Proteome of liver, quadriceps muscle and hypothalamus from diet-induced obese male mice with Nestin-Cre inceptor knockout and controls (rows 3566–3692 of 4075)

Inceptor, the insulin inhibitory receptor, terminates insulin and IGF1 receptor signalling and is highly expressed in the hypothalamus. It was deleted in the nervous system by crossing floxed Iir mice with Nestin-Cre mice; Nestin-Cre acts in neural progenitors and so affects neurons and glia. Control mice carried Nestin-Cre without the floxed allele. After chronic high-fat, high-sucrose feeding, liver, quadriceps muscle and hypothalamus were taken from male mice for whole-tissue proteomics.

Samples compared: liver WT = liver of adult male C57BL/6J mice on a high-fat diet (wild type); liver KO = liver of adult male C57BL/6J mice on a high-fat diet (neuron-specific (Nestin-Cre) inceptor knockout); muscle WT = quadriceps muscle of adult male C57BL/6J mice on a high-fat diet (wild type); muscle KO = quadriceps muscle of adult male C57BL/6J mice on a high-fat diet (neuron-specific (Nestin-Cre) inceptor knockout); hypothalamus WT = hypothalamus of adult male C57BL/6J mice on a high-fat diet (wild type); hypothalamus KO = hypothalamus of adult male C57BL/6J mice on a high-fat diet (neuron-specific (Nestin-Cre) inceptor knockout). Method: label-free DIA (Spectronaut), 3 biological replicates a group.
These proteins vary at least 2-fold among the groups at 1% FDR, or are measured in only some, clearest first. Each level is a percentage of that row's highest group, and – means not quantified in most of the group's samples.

Psmg1: liver WT = 58, liver KO = 56, muscle WT = 100, muscle KO = 83, hypothalamus WT = 42, hypothalamus KO = 46; Dnajc3: liver WT = 96, liver KO = 100, muscle WT = 69, muscle KO = 47, hypothalamus WT = 36, hypothalamus KO = 38; Osbpl9: liver WT = 78, liver KO = 67, muscle WT = 86, muscle KO = 100, hypothalamus WT = 50, hypothalamus KO = 45; Rnf14: liver WT = 44, liver KO = 43, muscle WT = 39, muscle KO = 60, hypothalamus WT = 100, hypothalamus KO = 92; Atox1: liver WT = 100, liver KO = 84, muscle WT = 39, muscle KO = 34, hypothalamus WT = 43, hypothalamus KO = 49; Pam16: liver WT = 44, liver KO = 39, muscle WT = 94, muscle KO = 100, hypothalamus WT = 46, hypothalamus KO = 47; Rpl13a: liver WT = 100, liver KO = 81, muscle WT = 47, muscle KO = 35, hypothalamus WT = 48, hypothalamus KO = 48; Gca: liver WT = 33, liver KO = 48, muscle WT = –, muscle KO = –, hypothalamus WT = 100, hypothalamus KO = 98; Eif2s1: liver WT = 88, liver KO = 81, muscle WT = 91, muscle KO = 100, hypothalamus WT = 57, hypothalamus KO = 48; Mfsd10: liver WT = 41, liver KO = 39, muscle WT = 100, muscle KO = 78, hypothalamus WT = 38, hypothalamus KO = 34; Sf3b5: liver WT = 93, liver KO = 100, muscle WT = 70, muscle KO = 38, hypothalamus WT = 73, hypothalamus KO = 58; Atp5mk: liver WT = 52, liver KO = 48, muscle WT = 94, muscle KO = 100, hypothalamus WT = 64, hypothalamus KO = 64; Dap3: liver WT = 91, liver KO = 100, muscle WT = 81, muscle KO = 80, hypothalamus WT = 47, hypothalamus KO = 50; Fahd1: liver WT = 99, liver KO = 81, muscle WT = 92, muscle KO = 100, hypothalamus WT = 43, hypothalamus KO = 47; Hibadh: liver WT = 100, liver KO = 80, muscle WT = 42, muscle KO = 55, hypothalamus WT = 54, hypothalamus KO = 51; Tdo2: liver WT = 100, liver KO = 50, muscle WT = –, muscle KO = –, hypothalamus WT = –, hypothalamus KO = –; Prpf4: liver WT = 78, liver KO = 100, muscle WT = 85, muscle KO = 74, hypothalamus WT = 51, hypothalamus KO = 46; Txn: liver WT = 100, liver KO = 79, muscle WT = 37, muscle KO = 55, hypothalamus WT = 40, hypothalamus KO = 48; Hax1: liver WT = 82, liver KO = 100, muscle WT = 64, muscle KO = 36, hypothalamus WT = 52, hypothalamus KO = 55.
Trim72: liver WT = –, liver KO = –, muscle WT = 69, muscle KO = 100, hypothalamus WT = 36, hypothalamus KO = 16; Pnpla8: liver WT = 76, liver KO = 100, muscle WT = 42, muscle KO = 38, hypothalamus WT = 47, hypothalamus KO = 47; Hnrnpul2: liver WT = 60, liver KO = 67, muscle WT = 40, muscle KO = 45, hypothalamus WT = 100, hypothalamus KO = 95; Lrrc14b: liver WT = –, liver KO = –, muscle WT = 100, muscle KO = 37, hypothalamus WT = –, hypothalamus KO = –; Reep3: liver WT = 70, liver KO = 100, muscle WT = –, muscle KO = –, hypothalamus WT = 48, hypothalamus KO = 48; Arhgdib: liver WT = 100, liver KO = 97, muscle WT = 43, muscle KO = 69, hypothalamus WT = 46, hypothalamus KO = 44; Jmy: liver WT = –, liver KO = –, muscle WT = 36, muscle KO = 65, hypothalamus WT = 88, hypothalamus KO = 100; Rps28: liver WT = 90, liver KO = 100, muscle WT = 34, muscle KO = 57, hypothalamus WT = 78, hypothalamus KO = 89; Gpihbp1: liver WT = 34, liver KO = 31, muscle WT = 100, muscle KO = 79, hypothalamus WT = –, hypothalamus KO = –; Slc12a4: liver WT = 38, liver KO = 45, muscle WT = 100, muscle KO = 46, hypothalamus WT = 45, hypothalamus KO = 43; Rbm39: liver WT = 100, liver KO = 92, muscle WT = 47, muscle KO = 53, hypothalamus WT = 59, hypothalamus KO = 64; Ppfibp2: liver WT = 100, liver KO = 100, muscle WT = –, muscle KO = –, hypothalamus WT = 45, hypothalamus KO = 36; Rhpn2: liver WT = 100, liver KO = 84, muscle WT = –, muscle KO = –, hypothalamus WT = 39, hypothalamus KO = 35; Cyp2c54: liver WT = 100, liver KO = 29, muscle WT = –, muscle KO = –, hypothalamus WT = –, hypothalamus KO = –; Adtrp: liver WT = 42, liver KO = 100, muscle WT = –, muscle KO = –, hypothalamus WT = –, hypothalamus KO = –; Tmem181a: liver WT = –, liver KO = –, muscle WT = –, muscle KO = –, hypothalamus WT = 100, hypothalamus KO = 41; Clint1: liver WT = 100, liver KO = 86, muscle WT = 40, muscle KO = 56, hypothalamus WT = 81, hypothalamus KO = 75; Vps4b: liver WT = 86, liver KO = 88, muscle WT = 45, muscle KO = 50, hypothalamus WT = 100, hypothalamus KO = 94; Psma7: liver WT = 84, liver KO = 66, muscle WT = 43, muscle KO = 53, hypothalamus WT = 100, hypothalamus KO = 93.
Dnajb1: liver WT = 35, liver KO = 36, muscle WT = 100, muscle KO = –, hypothalamus WT = 90, hypothalamus KO = 89; Tfg: liver WT = 73, liver KO = 65, muscle WT = 53, muscle KO = 38, hypothalamus WT = 100, hypothalamus KO = 78; Rasa1: liver WT = 51, liver KO = 56, muscle WT = 37, muscle KO = –, hypothalamus WT = 100, hypothalamus KO = 92; Gm21992: liver WT = 59, liver KO = 100, muscle WT = 53, muscle KO = 41, hypothalamus WT = 82, hypothalamus KO = 82; Pzp: liver WT = 100, liver KO = 77, muscle WT = 44, muscle KO = 41, hypothalamus WT = 51, hypothalamus KO = 50; Mrpl44: liver WT = 52, liver KO = 55, muscle WT = 89, muscle KO = 100, hypothalamus WT = 35, hypothalamus KO = 38; Prxl2a: liver WT = 70, liver KO = 71, muscle WT = 49, muscle KO = 64, hypothalamus WT = 100, hypothalamus KO = 99; Alg10b: liver WT = 82, liver KO = 80, muscle WT = 52, muscle KO = 100, hypothalamus WT = 57, hypothalamus KO = 36; Tcerg1: liver WT = 90, liver KO = 93, muscle WT = 47, muscle KO = 56, hypothalamus WT = 98, hypothalamus KO = 100; Hdac1: liver WT = 100, liver KO = 100, muscle WT = –, muscle KO = –, hypothalamus WT = 39, hypothalamus KO = 43; Glg1: liver WT = 42, liver KO = 40, muscle WT = 49, muscle KO = 41, hypothalamus WT = 100, hypothalamus KO = 98; Ptrh2: liver WT = 100, liver KO = 80, muscle WT = 48, muscle KO = 61, hypothalamus WT = 45, hypothalamus KO = 43; Thoc2: liver WT = 83, liver KO = 83, muscle WT = 51, muscle KO = 100, hypothalamus WT = 47, hypothalamus KO = 41; Atp13a1: liver WT = 100, liver KO = 94, muscle WT = 81, muscle KO = 57, hypothalamus WT = 48, hypothalamus KO = 52; Uros: liver WT = 47, liver KO = 55, muscle WT = 100, muscle KO = 88, hypothalamus WT = 60, hypothalamus KO = 58; Rabgap1l: liver WT = 38, liver KO = 39, muscle WT = –, muscle KO = –, hypothalamus WT = 100, hypothalamus KO = 98; Babam2: liver WT = 64, liver KO = 51, muscle WT = –, muscle KO = 40, hypothalamus WT = 100, hypothalamus KO = 90; Cebpz: liver WT = 35, liver KO = 46, muscle WT = –, muscle KO = –, hypothalamus WT = 100, hypothalamus KO = 96; Vps13d: liver WT = 100, liver KO = 98, muscle WT = 42, muscle KO = 63, hypothalamus WT = 62, hypothalamus KO = 63.
Thtpa: liver WT = 54, liver KO = 44, muscle WT = 92, muscle KO = 100, hypothalamus WT = 99, hypothalamus KO = 98; Psmb6: liver WT = 67, liver KO = 62, muscle WT = 47, muscle KO = 53, hypothalamus WT = 100, hypothalamus KO = 94; Sltm: liver WT = 92, liver KO = 100, muscle WT = 52, muscle KO = 49, hypothalamus WT = 84, hypothalamus KO = 85; Smc5: liver WT = 100, liver KO = 26, muscle WT = –, muscle KO = –, hypothalamus WT = –, hypothalamus KO = –; Keg1: liver WT = 100, liver KO = 42, muscle WT = –, muscle KO = –, hypothalamus WT = –, hypothalamus KO = –; Glo1: liver WT = 100, liver KO = 92, muscle WT = 61, muscle KO = 86, hypothalamus WT = 47, hypothalamus KO = 55; Prrc2a: liver WT = 43, liver KO = 44, muscle WT = 56, muscle KO = 59, hypothalamus WT = 100, hypothalamus KO = 93; Ogfr: liver WT = 100, liver KO = 97, muscle WT = 74, muscle KO = 41, hypothalamus WT = 80, hypothalamus KO = 87; Pcbp2: liver WT = 66, liver KO = 63, muscle WT = 51, muscle KO = 50, hypothalamus WT = 100, hypothalamus KO = 86; Cbl: liver WT = 40, liver KO = 47, muscle WT = –, muscle KO = 69, hypothalamus WT = 99, hypothalamus KO = 100; Fxn: liver WT = 78, liver KO = 76, muscle WT = 100, muscle KO = 80, hypothalamus WT = 44, hypothalamus KO = 48; Clptm1l: liver WT = 74, liver KO = 88, muscle WT = 86, muscle KO = 100, hypothalamus WT = 39, hypothalamus KO = 37; Gmppb: liver WT = 100, liver KO = 90, muscle WT = 53, muscle KO = 45, hypothalamus WT = 59, hypothalamus KO = 55; Hectd1: liver WT = 51, liver KO = 44, muscle WT = 71, muscle KO = 100, hypothalamus WT = 67, hypothalamus KO = 61; Rad23a: liver WT = 60, liver KO = 44, muscle WT = 84, muscle KO = 82, hypothalamus WT = 90, hypothalamus KO = 100; Xpo1: liver WT = 50, liver KO = 55, muscle WT = 68, muscle KO = 64, hypothalamus WT = 92, hypothalamus KO = 100; Pik3c2a: liver WT = 79, liver KO = 100, muscle WT = –, muscle KO = –, hypothalamus WT = 48, hypothalamus KO = 42; Scn1b: liver WT = –, liver KO = –, muscle WT = 44, muscle KO = 53, hypothalamus WT = 100, hypothalamus KO = 94; Nmt1: liver WT = 99, liver KO = 100, muscle WT = 63, muscle KO = 45, hypothalamus WT = 78, hypothalamus KO = 76.
Uba3: liver WT = 53, liver KO = 48, muscle WT = 42, muscle KO = 49, hypothalamus WT = 100, hypothalamus KO = 100; Coa3: liver WT = 39, liver KO = 50, muscle WT = 92, muscle KO = 100, hypothalamus WT = 41, hypothalamus KO = 42; Scn2a: liver WT = –, liver KO = –, muscle WT = 100, muscle KO = 95, hypothalamus WT = 51, hypothalamus KO = 52; Fam98c: liver WT = 100, liver KO = 76, muscle WT = 69, muscle KO = 77, hypothalamus WT = 40, hypothalamus KO = 43; Ltn1: liver WT = 67, liver KO = 100, muscle WT = 53, muscle KO = 53, hypothalamus WT = 41, hypothalamus KO = 44; Samd9l: liver WT = 47, liver KO = 100, muscle WT = –, muscle KO = –, hypothalamus WT = –, hypothalamus KO = –; Vps11: liver WT = 47, liver KO = 56, muscle WT = 69, muscle KO = 100, hypothalamus WT = 100, hypothalamus KO = 95; Gtf2i: liver WT = 68, liver KO = 89, muscle WT = 42, muscle KO = 45, hypothalamus WT = 100, hypothalamus KO = 94; Wdr11: liver WT = 93, liver KO = 40, muscle WT = –, muscle KO = –, hypothalamus WT = 98, hypothalamus KO = 100; Smu1: liver WT = 100, liver KO = 84, muscle WT = 53, muscle KO = 45, hypothalamus WT = 70, hypothalamus KO = 70; Mtap: liver WT = 76, liver KO = 85, muscle WT = 95, muscle KO = 100, hypothalamus WT = 42, hypothalamus KO = 41; Washc5: liver WT = 84, liver KO = 88, muscle WT = 44, muscle KO = 45, hypothalamus WT = 94, hypothalamus KO = 100; Atad1: liver WT = 49, liver KO = 41, muscle WT = 78, muscle KO = 100, hypothalamus WT = 66, hypothalamus KO = 59; Maea: liver WT = 41, liver KO = 51, muscle WT = 56, muscle KO = –, hypothalamus WT = 100, hypothalamus KO = 99; Mdh1: liver WT = 51, liver KO = 49, muscle WT = 100, muscle KO = 87, hypothalamus WT = 62, hypothalamus KO = 75; Atp5a1: liver WT = 46, liver KO = 41, muscle WT = 100, muscle KO = 90, hypothalamus WT = 73, hypothalamus KO = 83; Lsm4: liver WT = 86, liver KO = 67, muscle WT = 40, muscle KO = 53, hypothalamus WT = 100, hypothalamus KO = 87; Xirp2: liver WT = –, liver KO = –, muscle WT = 41, muscle KO = 100, hypothalamus WT = –, hypothalamus KO = –; Zw10: liver WT = 72, liver KO = 100, muscle WT = 49, muscle KO = 46, hypothalamus WT = 45, hypothalamus KO = 48.
Actn1: liver WT = 89, liver KO = 100, muscle WT = 41, muscle KO = 55, hypothalamus WT = 78, hypothalamus KO = 73; Ykt6: liver WT = 53, liver KO = 61, muscle WT = 51, muscle KO = 41, hypothalamus WT = 100, hypothalamus KO = 95; Mrpl43: liver WT = 65, liver KO = 97, muscle WT = 75, muscle KO = 100, hypothalamus WT = 39, hypothalamus KO = 39; Arhgef11: liver WT = 46, liver KO = 49, muscle WT = 44, muscle KO = 92, hypothalamus WT = 100, hypothalamus KO = 94; Ube2j1: liver WT = 52, liver KO = 47, muscle WT = –, muscle KO = –, hypothalamus WT = 99, hypothalamus KO = 100; Vps18: liver WT = 43, liver KO = 56, muscle WT = 68, muscle KO = 59, hypothalamus WT = 100, hypothalamus KO = 99; Tmx2: liver WT = 49, liver KO = 44, muscle WT = 80, muscle KO = 64, hypothalamus WT = 100, hypothalamus KO = 80; Golga2: liver WT = 100, liver KO = 82, muscle WT = 63, muscle KO = 53, hypothalamus WT = 52, hypothalamus KO = 49; Sf3b2: liver WT = 100, liver KO = 90, muscle WT = 65, muscle KO = 46, hypothalamus WT = 95, hypothalamus KO = 99; Dazap1: liver WT = 99, liver KO = 100, muscle WT = 46, muscle KO = 56, hypothalamus WT = 58, hypothalamus KO = 48; Xrn1: liver WT = 61, liver KO = 73, muscle WT = 100, muscle KO = 39, hypothalamus WT = 44, hypothalamus KO = 42; Tbcc: liver WT = 42, liver KO = 50, muscle WT = 65, muscle KO = 65, hypothalamus WT = 100, hypothalamus KO = 96; Sf3b1: liver WT = 89, liver KO = 100, muscle WT = 58, muscle KO = 50, hypothalamus WT = 72, hypothalamus KO = 71; Gale: liver WT = 100, liver KO = 33, muscle WT = –, muscle KO = –, hypothalamus WT = 23, hypothalamus KO = 22; Agpat3: liver WT = 72, liver KO = 66, muscle WT = 100, muscle KO = 74, hypothalamus WT = 46, hypothalamus KO = 46; Ttyh1: liver WT = 60, liver KO = 100, muscle WT = –, muscle KO = –, hypothalamus WT = 33, hypothalamus KO = 27; Hemk2: liver WT = 41, liver KO = 54, muscle WT = 87, muscle KO = 66, hypothalamus WT = 100, hypothalamus KO = 91; Vim: liver WT = 57, liver KO = 47, muscle WT = 88, muscle KO = 85, hypothalamus WT = 91, hypothalamus KO = 100; Cyp4b1: liver WT = 100, liver KO = 71, muscle WT = 45, muscle KO = 43, hypothalamus WT = –, hypothalamus KO = –.
Tardbp: liver WT = 80, liver KO = 60, muscle WT = 50, muscle KO = 47, hypothalamus WT = 96, hypothalamus KO = 100; Mif: liver WT = 44, liver KO = 48, muscle WT = 68, muscle KO = 67, hypothalamus WT = 87, hypothalamus KO = 100; Selenbp2: liver WT = 100, liver KO = 27, muscle WT = –, muscle KO = –, hypothalamus WT = –, hypothalamus KO = –; Ahctf1: liver WT = 100, liver KO = 87, muscle WT = 80, muscle KO = 70, hypothalamus WT = 44, hypothalamus KO = 43; Tsfm: liver WT = 46, liver KO = 67, muscle WT = 94, muscle KO = 100, hypothalamus WT = 74, hypothalamus KO = 67; Sgsm1: liver WT = 60, liver KO = 33, muscle WT = –, muscle KO = –, hypothalamus WT = 91, hypothalamus KO = 100; Eif3g: liver WT = 70, liver KO = 62, muscle WT = 64, muscle KO = 44, hypothalamus WT = 100, hypothalamus KO = 89; Pnpla6: liver WT = 53, liver KO = 42, muscle WT = 45, muscle KO = –, hypothalamus WT = 100, hypothalamus KO = 89; Stx4: liver WT = 46, liver KO = 44, muscle WT = 89, muscle KO = 100, hypothalamus WT = 54, hypothalamus KO = 60; Sarnp: liver WT = 96, liver KO = 90, muscle WT = 50, muscle KO = 49, hypothalamus WT = 97, hypothalamus KO = 100; Acsm5: liver WT = 100, liver KO = 54, muscle WT = –, muscle KO = –, hypothalamus WT = –, hypothalamus KO = –; Sult1b1: liver WT = 100, liver KO = 59, muscle WT = –, muscle KO = –, hypothalamus WT = –, hypothalamus KO = –; Gmppa: liver WT = 84, liver KO = 100, muscle WT = 65, muscle KO = 67, hypothalamus WT = 44, hypothalamus KO = 48.